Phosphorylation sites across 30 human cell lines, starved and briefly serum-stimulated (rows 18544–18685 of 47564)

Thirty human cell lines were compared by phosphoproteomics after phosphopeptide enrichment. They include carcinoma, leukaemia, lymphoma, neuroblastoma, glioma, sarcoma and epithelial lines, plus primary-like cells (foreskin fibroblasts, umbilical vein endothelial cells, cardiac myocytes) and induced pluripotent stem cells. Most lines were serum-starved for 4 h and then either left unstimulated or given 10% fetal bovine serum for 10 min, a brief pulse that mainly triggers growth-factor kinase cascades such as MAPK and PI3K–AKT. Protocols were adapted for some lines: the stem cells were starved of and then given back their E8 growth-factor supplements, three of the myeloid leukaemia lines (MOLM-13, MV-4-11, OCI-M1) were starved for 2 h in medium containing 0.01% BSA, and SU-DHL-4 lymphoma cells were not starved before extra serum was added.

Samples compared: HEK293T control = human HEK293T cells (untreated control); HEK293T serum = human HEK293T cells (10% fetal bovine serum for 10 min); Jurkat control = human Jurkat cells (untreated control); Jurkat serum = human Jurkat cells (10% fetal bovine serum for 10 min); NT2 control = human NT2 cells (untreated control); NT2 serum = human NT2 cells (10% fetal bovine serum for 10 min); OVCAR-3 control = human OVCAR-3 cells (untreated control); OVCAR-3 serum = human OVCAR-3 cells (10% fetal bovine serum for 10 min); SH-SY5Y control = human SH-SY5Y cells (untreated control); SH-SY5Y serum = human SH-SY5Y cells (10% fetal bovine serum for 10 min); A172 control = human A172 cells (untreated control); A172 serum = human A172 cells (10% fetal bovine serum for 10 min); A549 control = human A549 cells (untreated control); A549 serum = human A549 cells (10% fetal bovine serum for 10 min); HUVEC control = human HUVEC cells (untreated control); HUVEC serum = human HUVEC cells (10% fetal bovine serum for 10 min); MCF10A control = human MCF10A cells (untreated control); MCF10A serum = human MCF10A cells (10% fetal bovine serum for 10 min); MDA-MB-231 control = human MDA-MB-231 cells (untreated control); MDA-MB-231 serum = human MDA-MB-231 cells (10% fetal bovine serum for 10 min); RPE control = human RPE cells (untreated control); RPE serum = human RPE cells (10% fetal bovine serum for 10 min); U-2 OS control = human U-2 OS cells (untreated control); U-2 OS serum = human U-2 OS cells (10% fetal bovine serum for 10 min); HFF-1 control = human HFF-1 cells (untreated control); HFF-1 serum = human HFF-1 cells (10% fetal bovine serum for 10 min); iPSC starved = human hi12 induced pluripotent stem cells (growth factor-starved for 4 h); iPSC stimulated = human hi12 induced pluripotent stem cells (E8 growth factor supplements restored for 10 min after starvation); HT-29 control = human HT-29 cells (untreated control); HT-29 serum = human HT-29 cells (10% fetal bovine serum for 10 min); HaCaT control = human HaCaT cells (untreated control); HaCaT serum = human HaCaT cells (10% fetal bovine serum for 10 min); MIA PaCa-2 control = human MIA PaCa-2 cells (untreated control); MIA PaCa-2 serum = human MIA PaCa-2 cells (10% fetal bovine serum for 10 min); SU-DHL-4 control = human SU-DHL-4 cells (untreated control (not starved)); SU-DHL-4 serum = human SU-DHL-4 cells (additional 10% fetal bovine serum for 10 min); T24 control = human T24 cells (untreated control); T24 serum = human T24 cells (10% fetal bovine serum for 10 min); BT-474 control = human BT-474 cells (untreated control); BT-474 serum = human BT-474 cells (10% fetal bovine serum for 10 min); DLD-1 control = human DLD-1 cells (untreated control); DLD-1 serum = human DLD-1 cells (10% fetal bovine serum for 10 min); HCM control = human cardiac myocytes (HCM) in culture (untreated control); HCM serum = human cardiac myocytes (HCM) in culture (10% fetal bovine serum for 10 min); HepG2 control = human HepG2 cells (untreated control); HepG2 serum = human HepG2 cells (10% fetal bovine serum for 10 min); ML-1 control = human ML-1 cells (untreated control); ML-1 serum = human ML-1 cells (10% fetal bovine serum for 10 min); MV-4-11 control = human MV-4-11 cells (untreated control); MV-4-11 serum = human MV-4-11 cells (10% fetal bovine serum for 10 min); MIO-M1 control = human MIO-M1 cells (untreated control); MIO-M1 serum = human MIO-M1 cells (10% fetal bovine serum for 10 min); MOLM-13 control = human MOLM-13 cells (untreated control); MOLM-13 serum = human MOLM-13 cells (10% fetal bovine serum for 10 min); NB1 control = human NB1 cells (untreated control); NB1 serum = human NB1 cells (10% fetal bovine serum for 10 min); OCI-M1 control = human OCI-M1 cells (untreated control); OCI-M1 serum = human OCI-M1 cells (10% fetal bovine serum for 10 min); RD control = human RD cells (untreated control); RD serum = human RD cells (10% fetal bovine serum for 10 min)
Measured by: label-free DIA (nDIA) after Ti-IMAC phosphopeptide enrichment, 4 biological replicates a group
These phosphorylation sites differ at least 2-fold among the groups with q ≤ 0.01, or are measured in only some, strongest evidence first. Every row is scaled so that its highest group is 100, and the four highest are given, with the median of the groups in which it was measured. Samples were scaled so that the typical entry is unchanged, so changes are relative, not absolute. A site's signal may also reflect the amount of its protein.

ERF S154 [P50548] [U-2 OS control (100), OCI-M1 control (97), Jurkat serum (45), Jurkat control (40), median of 20 (14)]
ZNF503 T223 [Q96F45] [HEK293T control (100), MIO-M1 control (52), HEK293T serum (49), ML-1 control (42), median of 16 (18)]
ALMS1 S92 [Q8TCU4] [NT2 control (100), NB1 control (78), SH-SY5Y control (72), NT2 serum (61), median of 32 (14)]
NELFE S9 [P18615] [Jurkat serum (100), U-2 OS control (74), U-2 OS serum (60), Jurkat control (50), median of 28 (4)]
HSPA4 S546 [P34932] [MIA PaCa-2 control (100), MIA PaCa-2 serum (85), U-2 OS serum (40), SU-DHL-4 serum (28), median of 24 (9)]
HMCES T303 [Q96FZ2] [SU-DHL-4 control (100), SU-DHL-4 serum (33), OVCAR-3 control (32), OVCAR-3 serum (12), median of 14 (4)]
BLVRA S230 [P53004] [MIO-M1 serum (100), MIO-M1 control (95), ML-1 serum (64), ML-1 control (64), median of 54 (26)]
SON S182 [P18583] [SU-DHL-4 serum (100), HepG2 control (100), OCI-M1 serum (85), OCI-M1 control (84), median of 40 (26)]
TTC7B S677 [Q86TV6] [A172 control (100), A172 serum (80), HUVEC control (71), MDA-MB-231 serum (67), median of 36 (17)]
PRRC2C T822 [Q9Y520] [HFF-1 serum (100), RPE serum (68), HCM serum (67), NB1 serum (67), median of 60 (38)]
MARK2 S365 [Q7KZI7] [BT-474 serum (100), MCF10A serum (92), MCF10A control (90), SU-DHL-4 serum (73), median of 32 (10)]
SHROOM2 S193 [Q13796] [HUVEC control (100), BT-474 serum (95), BT-474 control (87), NT2 control (55), median of 24 (7)]
CRAMP1 S616 [Q96RY5] [Jurkat serum (100), Jurkat control (88), OCI-M1 control (80), NT2 control (80), median of 40 (40)]
ATP1A2 T259 [P50993] [A549 control (100), A549 serum (93), MDA-MB-231 serum (68), HaCaT control (67), median of 10 (54)]
RGPD8 T1177 [O14715] [iPSC starved (100), iPSC stimulated (96), DLD-1 control (89), NT2 control (85), median of 60 (30)]
SPRY2 S112 [O43597] [RD serum (100), RD control (99), NB1 serum (85), NB1 control (69), median of 18 (32)]
PLEKHG2 T466 [Q9H7P9] [OVCAR-3 serum (100), OVCAR-3 control (73), ML-1 serum (34), HFF-1 serum (14), median of 12 (9)]
EPRS1 S434 [P07814] [MCF10A control (100), MCF10A serum (70), HepG2 control (60), HepG2 serum (57), median of 58 (17)]
BAIAP2L1 T494 [Q9UHR4] [A549 control (100), DLD-1 serum (81), DLD-1 control (80), A549 serum (76), median of 30 (17)]
SVIL S1314 [O95425] [HCM control (100), HCM serum (51), HaCaT serum (6), HaCaT control (6), median of 16 (1)]
TAF4 S256 [O00268] [HT-29 serum (100), HT-29 control (93), SU-DHL-4 control (89), SU-DHL-4 serum (75), median of 24 (29)]
CDC42BPA S1669 [Q5VT25] [HUVEC serum (100), HUVEC control (85), NB1 serum (81), DLD-1 control (78), median of 22 (17)]
NOL6 S1028 [Q9H6R4] [HepG2 serum (100), HepG2 control (89), OCI-M1 control (74), RD serum (70), median of 26 (21)]
PTK2B S839 [Q14289] [MCF10A control (100), MOLM-13 control (53), MOLM-13 serum (51), MV-4-11 serum (46), median of 16 (5)]
IER3 S31 [P46695] [MDA-MB-231 serum (100), HepG2 control (70), HepG2 serum (60), MCF10A control (49), median of 20 (26)]
DCAF6 S336 [Q58WW2] [HFF-1 serum (100), HCM serum (88), MCF10A serum (86), RPE serum (78), median of 60 (28)]
FOXP4 S269 [Q8IVH2] [HT-29 serum (100), HT-29 control (80), MDA-MB-231 serum (69), BT-474 control (2), median of 6 (2)]
TBC1D22A S167 [Q8WUA7] [HFF-1 serum (100), HCM serum (68), RPE serum (50), MCF10A serum (50), median of 60 (16)]
AGMAT S46 [Q9BSE5] [HepG2 serum (100), HepG2 control (91), HT-29 control (15), HT-29 serum (11), median of 10 (2)]
MIEF1 S55 [Q9NQG6] [NB1 serum (100), HCM serum (84), NB1 control (82), HepG2 control (72), median of 52 (22)]
KCNK2 S348 [O95069] [RPE control (100), RPE serum (78), HCM control (43), HCM serum (39), median of 14 (9)]
DLG1 S684 [Q12959] [SH-SY5Y serum (100), HaCaT serum (88), A172 serum (53), OVCAR-3 control (44), median of 38 (8)]
RPS3 T221 [P23396] [HepG2 serum (100), HepG2 control (97), HFF-1 control (94), MIA PaCa-2 serum (88), median of 60 (47)]
COBLL1 S319 [Q53SF7] [HepG2 serum (100), ML-1 serum (58), MCF10A serum (49), HFF-1 serum (42), median of 16 (22)]
INPP5D S1147 [Q92835] [OCI-M1 control (100), OCI-M1 serum (82), SU-DHL-4 serum (22), SU-DHL-4 control (20), median of 12 (9)]
RCC1 S145 [P18754] [MOLM-13 serum (100), MOLM-13 control (97), OCI-M1 serum (48), SU-DHL-4 control (45), median of 10 (20)]
SCRIB S853 [Q14160] [HT-29 control (100), MCF10A control (90), HT-29 serum (90), MCF10A serum (86), median of 60 (37)]
DDHD2 S593 [O94830] [HCM control (100), MIO-M1 serum (89), HCM serum (89), HFF-1 control (75), median of 42 (27)]
WASHC2C S1054 [Q9Y4E1] [A549 control (100), A549 serum (100), A172 control (78), A172 serum (68), median of 54 (23)]
DDX20 T705 [Q9UHI6] [SH-SY5Y control (100), SH-SY5Y serum (90), HEK293T serum (47), HEK293T control (45), median of 56 (22)]
SLC26A6 S752 [Q9BXS9] [HepG2 serum (100), HepG2 control (89), MCF10A control (46), MCF10A serum (34), median of 60 (14)]
RGPD4 S622 [Q7Z3J3] [MOLM-13 serum (100), MOLM-13 control (93), SU-DHL-4 serum (2), SU-DHL-4 control (2), median of 8 (2)]
SH3KBP1 T254 [Q96B97] [HT-29 control (100), MIO-M1 control (94), MIO-M1 serum (91), HT-29 serum (87), median of 24 (53)]
CAMSAP2 Y419 [Q08AD1] [MIA PaCa-2 serum (100), MIA PaCa-2 control (54), A172 control (44), RPE serum (35), median of 48 (15)]
SP100 S231 [P23497] [SU-DHL-4 serum (100), SU-DHL-4 control (92), T24 serum (87), HT-29 serum (72), median of 30 (24)]
FAM171A1 S494 [Q5VUB5] [MIA PaCa-2 control (100), T24 control (83), U-2 OS control (56), iPSC stimulated (46), median of 34 (16)]
TTBK2 S2 [Q6IQ55] [SU-DHL-4 control (100), HT-29 serum (62), SU-DHL-4 serum (62), HT-29 control (60), median of 32 (17)]
CRTC3 S524 [Q6UUV7] [HCM control (100), HCM serum (71), MIO-M1 serum (52), HFF-1 serum (40), median of 20 (8)]
ZZZ3 S113 [Q8IYH5] [NT2 control (100), NT2 serum (85), HEK293T control (83), HEK293T serum (73), median of 60 (46)]
ZNF106 S1025 [Q9H2Y7] [Jurkat serum (100), Jurkat control (89), SU-DHL-4 serum (47), iPSC starved (40), median of 42 (11)]
SFPQ S33 [P23246] [iPSC starved (100), NT2 control (94), iPSC stimulated (91), MIA PaCa-2 serum (89), median of 58 (31)]
CBX5 S97 [P45973] [MOLM-13 control (100), MOLM-13 serum (92), SU-DHL-4 control (79), SU-DHL-4 serum (60), median of 22 (31)]
UBN2 S13 [Q6ZU65] [SH-SY5Y control (100), HT-29 control (87), SH-SY5Y serum (82), HepG2 control (80), median of 60 (32)]
RAVER1 S14 [Q8IY67] [HepG2 serum (100), HepG2 control (92), OCI-M1 serum (75), OCI-M1 control (70), median of 60 (41)]
SH3RF3 S585 [Q8TEJ3] [HUVEC control (100), RD control (74), HCM control (67), RD serum (51), median of 14 (15)]
BCL7B S122 [Q9BQE9] [Jurkat serum (100), Jurkat control (97), OCI-M1 serum (55), OCI-M1 control (48), median of 60 (18)]
MARCHF7 S389 [Q9H992] [HCM serum (100), HCM control (94), OVCAR-3 control (80), HUVEC serum (68), median of 32 (19)]
FAM8A1 S81 [Q9UBU6] [RD serum (100), HepG2 serum (82), HCM control (57), MIO-M1 serum (46), median of 26 (13)]
PDE3A S312 [Q14432] [ML-1 control (100), ML-1 serum (90), HCM control (43), HCM serum (14), median of 14 (4)]
OSBPL10 S232 [Q9BXB5] [OVCAR-3 control (100), OVCAR-3 serum (91), U-2 OS serum (40), U-2 OS control (21), median of 18 (6)]
STMN1 S16 [P16949] [SU-DHL-4 serum (100), SU-DHL-4 control (80), MIO-M1 serum (56), HFF-1 serum (40), median of 60 (17)]
SUGP2 S773 [Q8IX01] [NB1 serum (100), NB1 control (94), SU-DHL-4 serum (72), SU-DHL-4 control (71), median of 60 (25)]
PHLDB2 S204 [Q86SQ0] [RPE control (100), HFF-1 control (99), T24 control (91), HCM serum (87), median of 46 (50)]
NHSL3 S93 [Q9P206] [HaCaT serum (100), HaCaT control (98), MCF10A control (76), MCF10A serum (75), median of 48 (20)]
MASTL S581 [Q96GX5] [iPSC stimulated (100), U-2 OS serum (79), iPSC starved (79), NT2 serum (65), median of 22 (40)]
MTMR6 S561 [Q9Y217] [HCM serum (100), HCM control (69), HFF-1 serum (66), HUVEC serum (59), median of 60 (14)]
LPP Y317 [Q93052] [HUVEC serum (100), HUVEC control (95), HFF-1 serum (81), OVCAR-3 serum (61), median of 40 (14)]
CCNB2 S398 [O95067] [T24 control (100), Jurkat serum (76), Jurkat control (75), OVCAR-3 control (73), median of 44 (24)]
PYGO2 S277 [Q9BRQ0] [HaCaT control (100), HaCaT serum (70), SH-SY5Y control (64), HFF-1 control (62), median of 28 (19)]
UTRN S2211 [P46939] [HepG2 control (100), HFF-1 control (80), HepG2 serum (75), HCM control (58), median of 14 (6)]
LMO7 S1052 [Q8WWI1] [HFF-1 serum (100), HFF-1 control (70), HepG2 control (58), HCM control (33), median of 18 (9)]
GTF3C1 S1653 [Q12789] [iPSC stimulated (100), OCI-M1 control (83), DLD-1 control (80), iPSC starved (80), median of 58 (36)]
PHC2 S751 [Q8IXK0] [MV-4-11 serum (100), MV-4-11 control (91), DLD-1 serum (89), MOLM-13 control (85), median of 54 (21)]
ZFAT S652 [Q9P243] [MOLM-13 serum (100), BT-474 serum (98), BT-474 control (88), MOLM-13 control (86), median of 54 (24)]
APC2 S2025 [O95996] [NB1 control (100), SH-SY5Y control (80), NB1 serum (80), SH-SY5Y serum (78), median of 8 (8)]
PHF21A T350 [Q96BD5] [MV-4-11 control (100), MV-4-11 serum (99), HCM control (96), SH-SY5Y serum (84), median of 30 (27)]
RUNX1T1 T52 [Q06455] [iPSC starved (100), iPSC stimulated (72), NB1 serum (36), NB1 control (31), median of 16 (19)]
ARHGAP29 S521 [Q52LW3] [HCM serum (100), OVCAR-3 serum (58), HCM control (56), T24 serum (50), median of 28 (8)]
EOMES S646 [O95936] [Jurkat serum (100), Jurkat control (68), MIA PaCa-2 control (59), MIA PaCa-2 serum (54), median of 16 (5)]
KIF1B S1659 [O60333] [OVCAR-3 control (100), OVCAR-3 serum (69), HepG2 control (44), Jurkat serum (44), median of 58 (19)]
PACS2 S331 [Q86VP3] [HFF-1 control (100), HFF-1 serum (72), NB1 serum (71), NB1 control (63), median of 40 (16)]
CAVIN2 S169 [O95810] [HUVEC serum (100), A172 serum (95), A172 control (95), HUVEC control (71), median of 14 (33)]
CAMSAP1 T1122 [Q5T5Y3] [NB1 control (100), OVCAR-3 control (73), A549 serum (69), NB1 serum (68), median of 56 (18)]
SPAG9 S1238 [O60271] [MIA PaCa-2 serum (100), MIA PaCa-2 control (83), HCM serum (63), A549 control (58), median of 24 (29)]
AKAP11 T1485 [Q9UKA4] [NB1 control (100), NB1 serum (95), Jurkat control (78), Jurkat serum (56), median of 18 (24)]
USP20 S408 [Q9Y2K6] [Jurkat serum (100), Jurkat control (91), OVCAR-3 control (86), OVCAR-3 serum (83), median of 28 (27)]
SIPA1L3 S1544 [O60292] [HT-29 serum (100), HT-29 control (92), A549 control (75), A549 serum (66), median of 60 (23)]
AAK1 S624 [Q2M2I8] [MDA-MB-231 control (100), HaCaT control (88), ML-1 control (88), MDA-MB-231 serum (72), median of 58 (21)]
PLEKHM2 S441 [Q8IWE5] [RPE serum (100), ML-1 control (88), RPE control (84), iPSC stimulated (71), median of 58 (32)]
MVB12A S232 [Q96EY5] [NB1 control (100), HCM control (73), MDA-MB-231 control (71), RD control (70), median of 60 (18)]
RBBP6 S768 [Q7Z6E9] [RD control (100), SU-DHL-4 serum (70), HEK293T control (67), RD serum (64), median of 54 (24)]
MBD1 T570 [Q9UIS9] [MCF10A serum (100), RPE serum (65), HaCaT serum (60), HFF-1 serum (54), median of 60 (24)]
C6orf132 S1011 [Q5T0Z8] [OVCAR-3 control (100), OVCAR-3 serum (92), MCF10A control (72), MCF10A serum (62), median of 18 (22)]
NRK S718 [Q7Z2Y5] [ML-1 control (100), ML-1 serum (96), BT-474 control (63), BT-474 serum (51), median of 14 (30)]
CXCR4 S321 [P61073] [SU-DHL-4 serum (100), SU-DHL-4 control (95), MOLM-13 control (39), NB1 serum (35), median of 14 (17)]
TRIM28 S350 [Q13263] [OCI-M1 control (100), OCI-M1 serum (89), MOLM-13 serum (69), MOLM-13 control (32), median of 10 (18)]
HAUS6 S530 [Q7Z4H7] [HEK293T control (100), Jurkat control (96), HEK293T serum (93), iPSC stimulated (83), median of 44 (32)]
CC2D1A Y207 [Q6P1N0] [OCI-M1 serum (100), BT-474 serum (100), OCI-M1 control (90), A172 control (79), median of 58 (28)]
VDAC2 S46 [P45880] [MCF10A control (100), NT2 control (60), MCF10A serum (46), RD control (32), median of 16 (19)]
ZNF692 S251 [Q9BU19] [OCI-M1 serum (100), OCI-M1 control (97), Jurkat control (52), Jurkat serum (51), median of 22 (25)]
DTNB T468 [O60941] [iPSC starved (100), OVCAR-3 control (98), MIO-M1 control (94), iPSC stimulated (84), median of 52 (36)]
PITPNM2 S1298 [Q9BZ72] [RPE serum (100), ML-1 serum (55), HCM serum (52), MIO-M1 serum (39), median of 32 (5)]
NCOR2 S1251 [Q9Y618] [NT2 control (100), SU-DHL-4 control (51), NT2 serum (51), iPSC starved (49), median of 54 (20)]
YAP1 S105 [P46937] [NT2 control (100), BT-474 control (92), HepG2 control (71), MCF10A control (69), median of 38 (28)]
PAK4 S99 [O96013] [HEK293T control (100), U-2 OS serum (84), HEK293T serum (84), T24 control (82), median of 58 (33)]
PAK4 S104 [O96013] [HEK293T control (100), U-2 OS serum (84), HEK293T serum (84), T24 control (82), median of 58 (33)]
PHF8 S804 [Q9UPP1] [NT2 control (100), NT2 serum (82), HEK293T control (60), HEK293T serum (51), median of 60 (18)]
DLC1 S548 [Q96QB1] [HUVEC serum (100), HUVEC control (86), HFF-1 serum (58), RPE control (54), median of 16 (19)]
HHEX S53 [Q03014] [OCI-M1 control (100), OCI-M1 serum (99), HepG2 serum (63), HepG2 control (57), median of 16 (14)]
SRP14 T45 [P37108] [SU-DHL-4 control (100), MOLM-13 serum (77), SU-DHL-4 serum (73), MOLM-13 control (61), median of 16 (27)]
AKAP12 S1295 [Q02952] [NB1 control (100), HCM control (94), HFF-1 control (70), NB1 serum (56), median of 32 (21)]
SERINC1 T345 [Q9NRX5] [RPE control (100), HUVEC serum (93), RPE serum (85), HCM control (70), median of 32 (9)]
ZNF280D S545 [Q6N043] [HaCaT control (100), SH-SY5Y control (58), SH-SY5Y serum (50), DLD-1 control (47), median of 58 (23)]
RO60 S19 [P10155] [RD serum (100), RD control (97), MDA-MB-231 serum (76), NB1 control (72), median of 60 (26)]
DNMT1 S549 [P26358] [OCI-M1 control (100), OCI-M1 serum (91), SU-DHL-4 control (64), SU-DHL-4 serum (45), median of 10 (29)]
LZTS1 S178 [Q9Y250] [RD serum (100), RD control (95), NB1 control (88), NB1 serum (84), median of 10 (66)]
GTF2F1 T445 [P35269] [DLD-1 control (100), RPE control (70), RPE serum (62), Jurkat control (54), median of 30 (27)]
GIT1 S670 [Q9Y2X7] [HUVEC control (100), HUVEC serum (44), OVCAR-3 serum (11), HaCaT serum (10), median of 24 (3)]
NCOA3 S857 [Q9Y6Q9] [MCF10A serum (100), BT-474 control (93), HaCaT serum (75), A549 serum (72), median of 60 (30)]
RBBP8 S327 [Q99708] [HaCaT serum (100), MCF10A control (95), HaCaT control (94), SU-DHL-4 control (88), median of 60 (29)]
RIF1 S1579 [Q5UIP0] [HaCaT serum (100), MIA PaCa-2 control (96), MIA PaCa-2 serum (74), HaCaT control (65), median of 16 (19)]
EIF4G1 S314 [Q04637] [MCF10A serum (100), MIA PaCa-2 serum (85), MIA PaCa-2 control (83), MCF10A control (72), median of 60 (29)]
NCBP3 S25 [Q53F19] [MOLM-13 serum (100), MIA PaCa-2 serum (94), MOLM-13 control (92), MIA PaCa-2 control (77), median of 60 (28)]
SYT11 S105 [Q9BT88] [MOLM-13 control (100), MOLM-13 serum (80), HCM serum (6), HCM control (4), median of 6 (4)]
SLC35F6 T365 [Q8N357] [HCM control (100), HCM serum (90), ML-1 control (64), ML-1 serum (60), median of 60 (13)]
AHR S81 [P35869] [HCM serum (100), HCM control (68), MCF10A serum (26), ML-1 serum (20), median of 14 (10)]
MDC1 T1324 [Q14676] [SH-SY5Y control (100), Jurkat serum (97), SH-SY5Y serum (87), HEK293T control (82), median of 36 (30)]
RITA1 T143 [Q96K30] [T24 control (100), RPE control (68), MIO-M1 control (47), NB1 control (45), median of 26 (8)]
CDR2L T154 [Q86X02] [MIO-M1 control (100), OVCAR-3 control (79), ML-1 serum (66), ML-1 control (64), median of 30 (14)]
VCL Y822 [P18206] [RPE control (100), RPE serum (81), A172 control (62), HCM control (60), median of 46 (19)]
BCL10 S138 [O95999] [MIA PaCa-2 control (100), T24 serum (90), MIA PaCa-2 serum (83), HaCaT serum (54), median of 20 (14)]
GBF1 S1774 [Q92538] [RPE serum (100), HCM serum (69), HFF-1 serum (62), DLD-1 serum (57), median of 60 (24)]
DLG5 Y990 [Q8TDM6] [A549 serum (100), A549 control (99), MIO-M1 serum (57), OVCAR-3 serum (51), median of 42 (13)]
TJP1 Y898 [Q07157] [HFF-1 control (100), RPE control (94), HFF-1 serum (86), A549 serum (79), median of 46 (27)]
ARHGAP32 S1058 [A7KAX9] [DLD-1 control (100), HaCaT control (98), HT-29 control (80), BT-474 control (77), median of 34 (21)]
MGA S56 [Q8IWI9] [iPSC starved (100), HEK293T control (99), Jurkat control (93), HEK293T serum (89), median of 60 (42)]
LSR S436 [Q86X29] [U-2 OS serum (100), iPSC stimulated (95), DLD-1 serum (70), U-2 OS control (58), median of 24 (8)]
GORASP2 S214 [Q9H8Y8] [MCF10A control (100), HepG2 serum (95), HepG2 control (94), ML-1 control (88), median of 60 (11)]
MIER1 S367 [Q8N108] [SU-DHL-4 serum (100), Jurkat control (96), SU-DHL-4 control (87), Jurkat serum (51), median of 32 (12)]
MELK S498 [Q14680] [T24 control (100), MDA-MB-231 control (93), MDA-MB-231 serum (49), NT2 control (44), median of 44 (14)]
MISP S541 [Q8IVT2] [OVCAR-3 serum (100), HaCaT serum (91), A549 serum (45), DLD-1 serum (24), median of 12 (13)]
VCP S352 [P55072] [BT-474 control (100), BT-474 serum (88), HUVEC serum (82), HUVEC control (81), median of 60 (18)]